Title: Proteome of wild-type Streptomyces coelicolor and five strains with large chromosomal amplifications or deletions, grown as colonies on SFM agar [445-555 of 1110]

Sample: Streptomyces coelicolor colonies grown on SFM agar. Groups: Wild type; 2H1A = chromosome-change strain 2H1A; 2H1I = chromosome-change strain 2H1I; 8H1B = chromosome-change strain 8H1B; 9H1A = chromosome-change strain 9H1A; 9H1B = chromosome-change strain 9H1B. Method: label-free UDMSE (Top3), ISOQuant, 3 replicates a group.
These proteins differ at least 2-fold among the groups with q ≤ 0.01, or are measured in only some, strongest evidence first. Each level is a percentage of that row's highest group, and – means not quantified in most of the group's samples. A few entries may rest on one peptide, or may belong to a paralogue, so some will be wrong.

- Branched chain amino acid transport ATP-binding protein (SCO2012): Wild type = 97, 2H1A = 100, 2H1I = 46, 8H1B = 57, 9H1A = 36, 9H1B = 57
- Xylosidase/arabinosidase (SCO0118): Wild type = –, 2H1A = –, 2H1I = 100, 8H1B = 13, 9H1A = –, 9H1B = –
- SCO5367: Wild type = 58, 2H1A = 44, 2H1I = 100, 8H1B = 37, 9H1A = 78, 9H1B = 37
- Chaperone (SCO7523): Wild type = 28, 2H1A = 42, 2H1I = 94, 8H1B = 28, 9H1A = 100, 9H1B = 27
- S-adenosylmethionine synthase (metK): Wild type = 41, 2H1A = 65, 2H1I = 100, 8H1B = 85, 9H1A = 100, 9H1B = 82
- SCO5113: Wild type = 100, 2H1A = 98, 2H1I = 58, 8H1B = 84, 9H1A = 40, 9H1B = 84
- Oxidoreductase (SCO0299): Wild type = 9, 2H1A = 12, 2H1I = 100, 8H1B = 19, 9H1A = –, 9H1B = 22
- NADH-quinone oxidoreductase subunit G (nuoG): Wild type = 100, 2H1A = 64, 2H1I = 36, 8H1B = 60, 9H1A = 38, 9H1B = 60
- NADH-quinone oxidoreductase subunit H (nuoH): Wild type = 100, 2H1A = 62, 2H1I = 33, 8H1B = 62, 9H1A = 32, 9H1B = 58
- SCO5444: Wild type = 100, 2H1A = 80, 2H1I = 38, 8H1B = 89, 9H1A = 36, 9H1B = 76
- MIP18 family-like domain-containing protein (SCO0258): Wild type = 26, 2H1A = 49, 2H1I = 90, 8H1B = 31, 9H1A = 100, 9H1B = 41
- TIR domain-containing protein (SCO0305): Wild type = 24, 2H1A = 30, 2H1I = 59, 8H1B = 30, 9H1A = 100, 9H1B = 23
- Branched chain amino acid transport ATP-binding protein (SCO2011): Wild type = 90, 2H1A = 100, 2H1I = 48, 8H1B = 53, 9H1A = 38, 9H1B = 47
- Actinorhodin polyketide synthase acyl carrier protein (SCO5089): Wild type = –, 2H1A = 41, 2H1I = 38, 8H1B = 79, 9H1A = 16, 9H1B = 100
- 4-hydroxy-3-methylbut-2-enyl diphosphate reductase (ispH): Wild type = 48, 2H1A = 42, 2H1I = 71, 8H1B = 47, 9H1A = 100, 9H1B = 29
- Cell division protein SepF 2 (sepF2): Wild type = 100, 2H1A = 84, 2H1I = 35, 8H1B = 95, 9H1A = 43, 9H1B = 100
- SCO5091: Wild type = –, 2H1A = 44, 2H1I = 52, 8H1B = 100, 9H1A = 70, 9H1B = 86
- Transcriptional regulatory protein CutR (cutR): Wild type = 46, 2H1A = 91, 2H1I = 35, 8H1B = 96, 9H1A = 33, 9H1B = 100
- ABC transporter ATP binding protein (SCO1840): Wild type = 52, 2H1A = 33, 2H1I = 83, 8H1B = 44, 9H1A = 100, 9H1B = 46
- VWFA domain-containing protein (SCO2668): Wild type = 77, 2H1A = 89, 2H1I = 33, 8H1B = 100, 9H1A = 29, 9H1B = 96
- Phosphopantetheine adenylyltransferase (coaD): Wild type = 100, 2H1A = 94, 2H1I = –, 8H1B = 11, 9H1A = –, 9H1B = –
- NADH-quinone oxidoreductase subunit L (nuoL): Wild type = 98, 2H1A = 100, 2H1I = 37, 8H1B = 71, 9H1A = 34, 9H1B = 68
- Enolase 1 (eno1): Wild type = 40, 2H1A = 44, 2H1I = 96, 8H1B = 60, 9H1A = 100, 9H1B = 60
- Putative adenosine/adenine deaminase (SCO4644): Wild type = 100, 2H1A = 87, 2H1I = 40, 8H1B = 58, 9H1A = 29, 9H1B = 47
- HTH-type transcriptional repressor DasR (dasR): Wild type = 100, 2H1A = 74, 2H1I = 53, 8H1B = 71, 9H1A = 31, 9H1B = 77
- Aldehyde dehydrogenase (SCO5666): Wild type = 100, 2H1A = 84, 2H1I = 19, 8H1B = 56, 9H1A = –, 9H1B = 50
- DUF3037 domain-containing protein (SCO1348): Wild type = 100, 2H1A = 65, 2H1I = 33, 8H1B = 50, 9H1A = 33, 9H1B = 60
- Metal-sensitive transcriptional regulator (SCO4136): Wild type = 100, 2H1A = 87, 2H1I = 45, 8H1B = 68, 9H1A = 21, 9H1B = 60
- Secreted esterase (SCO6199): Wild type = 100, 2H1A = 28, 2H1I = 60, 8H1B = 81, 9H1A = 85, 9H1B = 75
- Peptidase (SCO1676): Wild type = 42, 2H1A = 64, 2H1I = 94, 8H1B = 71, 9H1A = 100, 9H1B = 72
- Deferrochelatase (SCO2276): Wild type = 100, 2H1A = 78, 2H1I = 35, 8H1B = 51, 9H1A = 33, 9H1B = 61
- SCO0216: Wild type = 78, 2H1A = 51, 2H1I = 51, 8H1B = 57, 9H1A = 27, 9H1B = 100
- SCO4950: Wild type = 18, 2H1A = 22, 2H1I = –, 8H1B = 100, 9H1A = –, 9H1B = 59
- Secreted protein (SCO6828): Wild type = 64, 2H1A = 63, 2H1I = 96, 8H1B = 38, 9H1A = 100, 9H1B = 36
- Glutamine--fructose-6-phosphate aminotransferase [isomerizing] (glmS): Wild type = 41, 2H1A = –, 2H1I = 100, 8H1B = 69, 9H1A = 17, 9H1B = 77
- Probable proline iminopeptidase (SCO1989): Wild type = 38, 2H1A = 38, 2H1I = 70, 8H1B = 34, 9H1A = 100, 9H1B = 33
- Oxidoreductase (SCO5024): Wild type = 36, 2H1A = 37, 2H1I = 100, 8H1B = 43, 9H1A = 98, 9H1B = 43
- Reductase (SCO4339): Wild type = 100, 2H1A = 35, 2H1I = 43, 8H1B = 38, 9H1A = 42, 9H1B = 37
- Regulatory protein (SCO5747): Wild type = 35, 2H1A = 100, 2H1I = 86, 8H1B = 93, 9H1A = 92, 9H1B = 88
- Lipoprotein (SCO4739): Wild type = 16, 2H1A = –, 2H1I = 100, 8H1B = 18, 9H1A = 39, 9H1B = –
- Integral membrane protein (SCO4854): Wild type = 100, 2H1A = 39, 2H1I = 27, 8H1B = 89, 9H1A = –, 9H1B = 86
- VOC domain-containing protein (SCO0242): Wild type = 14, 2H1A = 35, 2H1I = 100, 8H1B = 17, 9H1A = 22, 9H1B = 16
- Secreted protein (SCO6197): Wild type = 58, 2H1A = 27, 2H1I = 68, 8H1B = 64, 9H1A = 100, 9H1B = 70
- Oxidoreductase (Putative secreted protein) (SCO0229): Wild type = 11, 2H1A = 100, 2H1I = 27, 8H1B = 18, 9H1A = –, 9H1B = 56
- Acyl-CoA dehydrogenase (SCO1198): Wild type = 56, 2H1A = 38, 2H1I = 100, 8H1B = 36, 9H1A = 94, 9H1B = 36
- Membrane protein (SCO0385): Wild type = 49, 2H1A = 100, 2H1I = 27, 8H1B = 64, 9H1A = 38, 9H1B = 67
- Citratelyase (SCO6471): Wild type = 50, 2H1A = 64, 2H1I = 36, 8H1B = 93, 9H1A = 43, 9H1B = 100
- Probable actinorhodin transporter (actII-2): Wild type = 33, 2H1A = 100, 2H1I = 61, 8H1B = 66, 9H1A = 35, 9H1B = 67
- Membrane protein (SCO3322): Wild type = 100, 2H1A = 77, 2H1I = 51, 8H1B = 94, 9H1A = 36, 9H1B = 86
- Acyl-CoA thioesterase (SCO6216): Wild type = 32, 2H1A = 45, 2H1I = 89, 8H1B = 42, 9H1A = 100, 9H1B = 67
- Membrane protein (SCO2067): Wild type = 35, 2H1A = 77, 2H1I = 100, 8H1B = 69, 9H1A = 96, 9H1B = 70
- Secreted protein (SCO0324): Wild type = 27, 2H1A = 69, 2H1I = 24, 8H1B = 100, 9H1A = 27, 9H1B = 59
- Probable actinorhodin operon activatory protein (actII-4): Wild type = –, 2H1A = 33, 2H1I = 34, 8H1B = 100, 9H1A = 31, 9H1B = 80
- SCO2231: Wild type = 98, 2H1A = 100, 2H1I = 39, 8H1B = 39, 9H1A = 44, 9H1B = 49
- Pyridoxamine 5'-phosphate oxidase N-terminal domain-containing protein (SCO1156): Wild type = 100, 2H1A = 47, 2H1I = 19, 8H1B = 40, 9H1A = –, 9H1B = 26
- Valine--tRNA ligase (valS): Wild type = 43, 2H1A = 48, 2H1I = 86, 8H1B = 46, 9H1A = 100, 9H1B = 47
- Thioredoxin reductase (trxB): Wild type = 42, 2H1A = 48, 2H1I = 100, 8H1B = 50, 9H1A = 82, 9H1B = 49
- NADH-quinone oxidoreductase subunit F (nuoF): Wild type = 100, 2H1A = 42, 2H1I = 34, 8H1B = 43, 9H1A = 37, 9H1B = 41
- Small RNA 2'-O-methyltransferase (SCO5972): Wild type = 27, 2H1A = 21, 2H1I = 82, 8H1B = 19, 9H1A = 100, 9H1B = –
- SCO2118: Wild type = 100, 2H1A = 68, 2H1I = 30, 8H1B = 78, 9H1A = 36, 9H1B = 88
- TetR-family transcriptional regulatory protein (SCO4480): Wild type = 100, 2H1A = 47, 2H1I = –, 8H1B = 34, 9H1A = –, 9H1B = 32
- SCO1428: Wild type = 39, 2H1A = 28, 2H1I = 39, 8H1B = –, 9H1A = 100, 9H1B = 12
- Glycosyltransferase subfamily 4-like N-terminal domain-containing protein (SCO0383): Wild type = 35, 2H1A = 93, 2H1I = 47, 8H1B = 100, 9H1A = 47, 9H1B = 94
- Bi-domain oxidoreductase (SCO0387): Wild type = 37, 2H1A = 100, 2H1I = 44, 8H1B = 85, 9H1A = 60, 9H1B = 77
- Phosphatase (SCO6218): Wild type = 100, 2H1A = 84, 2H1I = 43, 8H1B = 73, 9H1A = 34, 9H1B = 79
- Secreted protein (SCO4471): Wild type = 35, 2H1A = 64, 2H1I = 86, 8H1B = 99, 9H1A = 89, 9H1B = 100
- Indole-3-glycerol phosphate synthase (SCO6059): Wild type = 95, 2H1A = 88, 2H1I = 36, 8H1B = 91, 9H1A = 30, 9H1B = 100
- Amidohydrolase 3 domain-containing protein (SCO1424): Wild type = 36, 2H1A = 47, 2H1I = 100, 8H1B = 46, 9H1A = 99, 9H1B = 50
- GmrSD restriction endonucleases N-terminal domain-containing protein (SCO6638): Wild type = 100, 2H1A = 76, 2H1I = 38, 8H1B = 66, 9H1A = 43, 9H1B = 64
- Large ribosomal subunit protein bL31 (rpmE): Wild type = 100, 2H1A = 50, 2H1I = 41, 8H1B = 37, 9H1A = 39, 9H1B = 38
- 4-hydroxy-3-methylbut-2-en-1-yl diphosphate synthase (flavodoxin) 2 (ispG2): Wild type = 100, 2H1A = 42, 2H1I = 42, 8H1B = 27, 9H1A = 93, 9H1B = 28
- Urease subunit beta (ureB): Wild type = 100, 2H1A = 92, 2H1I = 30, 8H1B = 78, 9H1A = 35, 9H1B = 74
- Pyridoxamine 5'-phosphate oxidase N-terminal domain-containing protein (SCO1571): Wild type = 30, 2H1A = 99, 2H1I = 100, 8H1B = 78, 9H1A = 92, 9H1B = 75
- SCO3248: Wild type = –, 2H1A = –, 2H1I = 100, 8H1B = 23, 9H1A = 30, 9H1B = 20
- SCO1937: Wild type = 45, 2H1A = 100, 2H1I = 52, 8H1B = 83, 9H1A = 39, 9H1B = 79
- Putative lipoprotein SCO4651 (SCO4651): Wild type = 34, 2H1A = 94, 2H1I = 94, 8H1B = 78, 9H1A = 100, 9H1B = 82
- SCO6265: Wild type = 33, 2H1A = 97, 2H1I = 99, 8H1B = 90, 9H1A = 74, 9H1B = 100
- Maleylpyruvate isomerase family mycothiol-dependent enzyme (SCO1959): Wild type = 41, 2H1A = 37, 2H1I = 100, 8H1B = 31, 9H1A = 69, 9H1B = 26
- Putative membrane protein ActII-3 (actII-3): Wild type = 41, 2H1A = 100, 2H1I = 76, 8H1B = 69, 9H1A = 55, 9H1B = 67
- Probable ABC-transport system ATP binding protein (SCO6010): Wild type = 35, 2H1A = 54, 2H1I = 100, 8H1B = 67, 9H1A = 89, 9H1B = 69
- Uncharacterized protein (SCO7102): Wild type = 100, 2H1A = 84, 2H1I = 20, 8H1B = –, 9H1A = 26, 9H1B = 15
- Membrane protein (SCO5751): Wild type = 100, 2H1A = 54, 2H1I = 38, 8H1B = 46, 9H1A = 32, 9H1B = 50
- Zinc-binding oxidoreductase (SCO0780): Wild type = 100, 2H1A = 71, 2H1I = 41, 8H1B = 69, 9H1A = 29, 9H1B = 64
- Secreted protein (SCO2780): Wild type = 61, 2H1A = 100, 2H1I = 100, 8H1B = 53, 9H1A = 36, 9H1B = 55
- Dodecin domain-containing protein (SCO0915): Wild type = 100, 2H1A = 40, 2H1I = 14, 8H1B = 45, 9H1A = –, 9H1B = 83
- Hydrolase (SCO0740): Wild type = 100, 2H1A = 38, 2H1I = 20, 8H1B = 35, 9H1A = 26, 9H1B = 35
- Oxidoreductase beta-subunit (SCO6269): Wild type = 11, 2H1A = 28, 2H1I = 91, 8H1B = 38, 9H1A = 100, 9H1B = 35
- Pentapeptide repeat-containing protein (SCO4268): Wild type = –, 2H1A = 45, 2H1I = 23, 8H1B = 100, 9H1A = 40, 9H1B = 39
- Carboxylic ester hydrolase (SCO4298): Wild type = 100, 2H1A = 19, 2H1I = 56, 8H1B = 40, 9H1A = 56, 9H1B = 37
- Secreted 5'-nucleotidase (SCO4152): Wild type = 67, 2H1A = 91, 2H1I = 46, 8H1B = 100, 9H1A = 31, 9H1B = 91
- Regulatory protein (SCO3857): Wild type = 100, 2H1A = 49, 2H1I = 37, 8H1B = 56, 9H1A = 35, 9H1B = 57
- Aldolase (SCO0852): Wild type = 43, 2H1A = 59, 2H1I = 100, 8H1B = 52, 9H1A = 83, 9H1B = 52
- DNA-binding protein (SCO3859): Wild type = 96, 2H1A = 100, 2H1I = 63, 8H1B = 97, 9H1A = 44, 9H1B = 99
- Hydrolase (SCO6324): Wild type = 100, 2H1A = 25, 2H1I = –, 8H1B = 37, 9H1A = –, 9H1B = 38
- Secreted protein (SCO2394): Wild type = 30, 2H1A = 45, 2H1I = 71, 8H1B = 92, 9H1A = 100, 9H1B = 90
- Epimerase (SCO3326): Wild type = 100, 2H1A = 63, 2H1I = 29, 8H1B = 63, 9H1A = 34, 9H1B = 66
- Two component system response regulator (SCO4020): Wild type = –, 2H1A = 19, 2H1I = –, 8H1B = 76, 9H1A = –, 9H1B = 100
- Protein RecA (recA): Wild type = 57, 2H1A = 97, 2H1I = 66, 8H1B = 96, 9H1A = 38, 9H1B = 100
- Galactokinase (galK): Wild type = 31, 2H1A = 49, 2H1I = 65, 8H1B = 100, 9H1A = 69, 9H1B = 88
- Membrane protein (SCO1422): Wild type = 24, 2H1A = 56, 2H1I = 65, 8H1B = 62, 9H1A = 47, 9H1B = 100
- ABC-transporter metal-binding lipoprotein (SCO2505): Wild type = 18, 2H1A = 32, 2H1I = 28, 8H1B = 46, 9H1A = 34, 9H1B = 100
- Oxidoreductase (SCO1569): Wild type = 46, 2H1A = 43, 2H1I = 89, 8H1B = 47, 9H1A = 100, 9H1B = 43
- Polyphosphate kinase (ppk): Wild type = 72, 2H1A = 100, 2H1I = 27, 8H1B = 99, 9H1A = 34, 9H1B = 99
- Secreted protein (SCO4472): Wild type = 34, 2H1A = 51, 2H1I = 100, 8H1B = 79, 9H1A = 70, 9H1B = 76
- Acyl CoA oxidase (SCO3247): Wild type = 50, 2H1A = 50, 2H1I = 100, 8H1B = 28, 9H1A = 36, 9H1B = 30
- 2-deoxy-scyllo-inosamine dehydrogenase (SCO3477): Wild type = 100, 2H1A = –, 2H1I = 20, 8H1B = –, 9H1A = –, 9H1B = –
- Oxidoreductase (SCO0714): Wild type = 100, 2H1A = 49, 2H1I = 19, 8H1B = 27, 9H1A = 21, 9H1B = 31
- SCO0913: Wild type = 42, 2H1A = 27, 2H1I = 78, 8H1B = 61, 9H1A = 100, 9H1B = 64
- Glucose-6-phosphate dehydrogenase assembly protein OpcA (SCO1938): Wild type = 57, 2H1A = 100, 2H1I = 54, 8H1B = 87, 9H1A = 37, 9H1B = 82
- Aldehyde dehydrogenase (SCO1706): Wild type = 19, 2H1A = 23, 2H1I = 60, 8H1B = 18, 9H1A = 100, 9H1B = 20
- NYN domain-containing protein (SCO2062): Wild type = 100, 2H1A = 64, 2H1I = 39, 8H1B = 63, 9H1A = 36, 9H1B = 70